## Human vastus lateralis Type I and Type II muscle fibre pools before and after resistance training

Single fibres were dissected from freeze-dried vastus lateralis biopsies of healthy young men. Each fibre was typed by dot blotting for slow (MYH7, Type I) or fast (MYH2, Type IIa) myosin heavy chain, and fibres expressing both were discarded. Six fibres of one type were pooled per person and time point. This profile compares Type I pools taken before and after four weeks of whole-body resistance training, three sessions a week, with Type II pools taken before training.

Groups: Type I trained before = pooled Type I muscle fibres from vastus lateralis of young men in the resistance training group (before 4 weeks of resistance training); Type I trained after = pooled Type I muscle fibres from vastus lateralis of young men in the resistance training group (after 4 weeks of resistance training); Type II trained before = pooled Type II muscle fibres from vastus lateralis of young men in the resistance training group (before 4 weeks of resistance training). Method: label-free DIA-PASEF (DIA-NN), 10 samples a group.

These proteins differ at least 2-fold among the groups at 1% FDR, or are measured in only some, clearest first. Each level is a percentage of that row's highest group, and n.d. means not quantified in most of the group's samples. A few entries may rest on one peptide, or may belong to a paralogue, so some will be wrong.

{"gene name": "TNNI1", "protein id": "P19237", "description": "Troponin I, slow skeletal muscle", "Type I trained before": 100, "Type I trained after": 82, "Type II trained before": 3}
{"gene name": "TNNC1", "protein id": "P63316", "description": "Troponin C, slow skeletal and cardiac muscles", "Type I trained before": 100, "Type I trained after": 63, "Type II trained before": 3}
{"gene name": "ATP2A2", "protein id": "P16615", "description": "Sarcoplasmic/endoplasmic reticulum calcium ATPase 2", "Type I trained before": 100, "Type I trained after": 81, "Type II trained before": 5}
{"gene name": "TPM3", "protein id": "P06753", "description": "Tropomyosin alpha-3 chain", "Type I trained before": 100, "Type I trained after": 80, "Type II trained before": 4}
{"gene name": "MYL3", "protein id": "P08590", "description": "Myosin light chain 3", "Type I trained before": 100, "Type I trained after": 77, "Type II trained before": 3}
{"gene name": "TNNT1", "protein id": "P13805", "description": "Troponin T, slow skeletal muscle", "Type I trained before": 100, "Type I trained after": 82, "Type II trained before": 6}
{"gene name": "MYL2", "protein id": "P10916", "description": "Myosin regulatory light chain 2, ventricular/cardiac muscle isoform", "Type I trained before": 100, "Type I trained after": 81, "Type II trained before": 5}
{"gene name": "TNNC2", "protein id": "P02585", "description": "Troponin C, skeletal muscle", "Type I trained before": 3, "Type I trained after": 5, "Type II trained before": 100}
{"gene name": "TNNI2", "protein id": "P48788", "description": "Troponin I, fast skeletal muscle", "Type I trained before": 3, "Type I trained after": 5, "Type II trained before": 100}
{"gene name": "MYL11", "protein id": "Q96A32", "description": "Myosin regulatory light chain 11", "Type I trained before": 4, "Type I trained after": 4, "Type II trained before": 100}
{"gene name": "MYH2", "protein id": "Q9UKX2", "description": "Myosin-2", "Type I trained before": 3, "Type I trained after": 3, "Type II trained before": 100}
{"gene name": "TNNT3", "protein id": "P45378", "description": "Troponin T, fast skeletal muscle", "Type I trained before": 3, "Type I trained after": 5, "Type II trained before": 100}
{"gene name": "MYBPC2", "protein id": "Q14324", "description": "Myosin-binding protein C, fast-type", "Type I trained before": 3, "Type I trained after": 4, "Type II trained before": 100}
{"gene name": "MYL6B", "protein id": "P14649", "description": "Myosin light chain 6B", "Type I trained before": 94, "Type I trained after": 100, "Type II trained before": 7}
{"gene name": "MYH7", "protein id": "P12883", "description": "Myosin-7", "Type I trained before": 100, "Type I trained after": 85, "Type II trained before": 11}
{"gene name": "DPYSL3", "protein id": "Q14195", "description": "Dihydropyrimidinase-related protein 3", "Type I trained before": 100, "Type I trained after": 79, "Type II trained before": 15}
{"gene name": "PDLIM1", "protein id": "O00151", "description": "PDZ and LIM domain protein 1", "Type I trained before": 100, "Type I trained after": 84, "Type II trained before": 12}
{"gene name": "LDHB", "protein id": "P07195", "description": "L-lactate dehydrogenase B chain", "Type I trained before": 100, "Type I trained after": 94, "Type II trained before": 20}
{"gene name": "CASQ2", "protein id": "O14958", "description": "Calsequestrin-2", "Type I trained before": 100, "Type I trained after": 85, "Type II trained before": 23}
{"gene name": "ASS1", "protein id": "P00966", "description": "Argininosuccinate synthase", "Type I trained before": 100, "Type I trained after": 96, "Type II trained before": 29}
{"gene name": "LDHA", "protein id": "P00338", "description": "L-lactate dehydrogenase A chain", "Type I trained before": 28, "Type I trained after": 29, "Type II trained before": 100}
{"gene name": "AKR1C3", "protein id": "P42330", "description": "Aldo-keto reductase family 1 member C3", "Type I trained before": 77, "Type I trained after": 100, "Type II trained before": 25}
{"gene name": "ATP2A1", "protein id": "O14983", "description": "Sarcoplasmic/endoplasmic reticulum calcium ATPase 1", "Type I trained before": 31, "Type I trained after": 30, "Type II trained before": 100}
{"gene name": "MYL1", "protein id": "P05976", "description": "Myosin light chain 1/3, skeletal muscle isoform", "Type I trained before": 26, "Type I trained after": 29, "Type II trained before": 100}
{"gene name": "PGM5", "protein id": "Q15124", "description": "Phosphoglucomutase-like protein 5", "Type I trained before": 100, "Type I trained after": 75, "Type II trained before": 32}
{"gene name": "ANKRD2", "protein id": "Q9GZV1", "description": "Ankyrin repeat domain-containing protein 2", "Type I trained before": 56, "Type I trained after": 100, "Type II trained before": 37}
{"gene name": "HSPB6", "protein id": "O14558", "description": "Heat shock protein beta-6", "Type I trained before": 97, "Type I trained after": 100, "Type II trained before": 37}
{"gene name": "CKB", "protein id": "P12277", "description": "Creatine kinase B-type", "Type I trained before": 100, "Type I trained after": 77, "Type II trained before": 20}
{"gene name": "PYGM", "protein id": "P11217", "description": "Glycogen phosphorylase, muscle form", "Type I trained before": 49, "Type I trained after": 46, "Type II trained before": 100}
{"gene name": "GPD2", "protein id": "P43304", "description": "Glycerol-3-phosphate dehydrogenase, mitochondrial", "Type I trained before": 49, "Type I trained after": 39, "Type II trained before": 100}
{"gene name": "GPD1", "protein id": "P21695", "description": "Glycerol-3-phosphate dehydrogenase [NAD(+)], cytoplasmic", "Type I trained before": 52, "Type I trained after": 46, "Type II trained before": 100}
{"gene name": "AK1", "protein id": "P00568", "description": "Adenylate kinase isoenzyme 1", "Type I trained before": 43, "Type I trained after": 39, "Type II trained before": 100}
{"gene name": "MYH1", "protein id": "P12882", "description": "Myosin-1", "Type I trained before": 20, "Type I trained after": 16, "Type II trained before": 100}
{"gene name": "AKR1C2", "protein id": "P52895", "description": "Aldo-keto reductase family 1 member C2", "Type I trained before": 74, "Type I trained after": 100, "Type II trained before": 41}
{"gene name": "PFKM", "protein id": "P08237", "description": "ATP-dependent 6-phosphofructokinase, muscle type", "Type I trained before": 52, "Type I trained after": 46, "Type II trained before": 100}
{"gene name": "FBP2", "protein id": "O00757", "description": "Fructose-1,6-bisphosphatase isozyme 2", "Type I trained before": 51, "Type I trained after": 46, "Type II trained before": 100}
{"gene name": "PDLIM7", "protein id": "Q9NR12", "description": "PDZ and LIM domain protein 7", "Type I trained before": 36, "Type I trained after": 36, "Type II trained before": 100}
{"gene name": "MYOM3", "protein id": "Q5VTT5", "description": "Myomesin-3", "Type I trained before": 100, "Type I trained after": 85, "Type II trained before": 40}
{"gene name": "CYB5R1", "protein id": "Q9UHQ9", "description": "NADH-cytochrome b5 reductase 1", "Type I trained before": 100, "Type I trained after": 83, "Type II trained before": 39}
{"gene name": "XIRP1", "protein id": "Q702N8", "description": "Xin actin-binding repeat-containing protein 1", "Type I trained before": 90, "Type I trained after": 100, "Type II trained before": 49}
{"gene name": "PHKA1", "protein id": "P46020", "description": "Phosphorylase b kinase regulatory subunit alpha, skeletal muscle isoform", "Type I trained before": 45, "Type I trained after": 44, "Type II trained before": 100}
{"gene name": "PLIN5", "protein id": "Q00G26", "description": "Perilipin-5", "Type I trained before": 100, "Type I trained after": 89, "Type II trained before": 48}
{"gene name": "PGK1", "protein id": "P00558", "description": "Phosphoglycerate kinase 1", "Type I trained before": 51, "Type I trained after": 47, "Type II trained before": 100}
{"gene name": "SMPX", "protein id": "Q9UHP9", "description": "Small muscular protein", "Type I trained before": 76, "Type I trained after": 100, "Type II trained before": 47}
{"gene name": "CMBL", "protein id": "Q96DG6", "description": "Carboxymethylenebutenolidase homolog", "Type I trained before": 54, "Type I trained after": 49, "Type II trained before": 100}
{"gene name": "CUTC", "protein id": "Q9NTM9", "description": "Copper homeostasis protein cutC homolog", "Type I trained before": 47, "Type I trained after": 45, "Type II trained before": 100}
{"gene name": "NRAP", "protein id": "Q86VF7", "description": "Nebulin-related-anchoring protein", "Type I trained before": 86, "Type I trained after": 100, "Type II trained before": 47}
{"gene name": "MUSTN1", "protein id": "Q8IVN3", "description": "Musculoskeletal embryonic nuclear protein 1", "Type I trained before": 48, "Type I trained after": 100, "Type II trained before": 60}
{"gene name": "ENO3", "protein id": "P13929", "description": "Beta-enolase", "Type I trained before": 50, "Type I trained after": 49, "Type II trained before": 100}
{"gene name": "PHKB", "protein id": "Q93100", "description": "Phosphorylase b kinase regulatory subunit beta", "Type I trained before": 51, "Type I trained after": 47, "Type II trained before": 100}
{"gene name": "RPS4X", "protein id": "P62701", "description": "Small ribosomal subunit protein eS4, X isoform", "Type I trained before": 90, "Type I trained after": 100, "Type II trained before": 44}
{"gene name": "ACTC1", "protein id": "P68032", "description": "Actin, alpha cardiac muscle 1", "Type I trained before": 45, "Type I trained after": 100, "Type II trained before": 37}
{"gene name": "ALDOC", "protein id": "P09972", "description": "Fructose-bisphosphate aldolase C", "Type I trained before": 52, "Type I trained after": 46, "Type II trained before": 100}
{"gene name": "ANXA1", "protein id": "P04083", "description": "Annexin A1", "Type I trained before": 49, "Type I trained after": 100, "Type II trained before": 78}

Slow-twitch isoforms (MYH7, TNNI1, TNNC1, TNNT1, TPM3, ATP2A2, CASQ2) and LDHB are highest in the Type I pools. Fast-twitch isoforms (MYH2, TNNC2, TNNI2, TNNT3, MYBPC2, MYL1, ATP2A1) and glycolytic enzymes (LDHA, PYGM, PFKM, ALDOC) are highest in the Type II pool.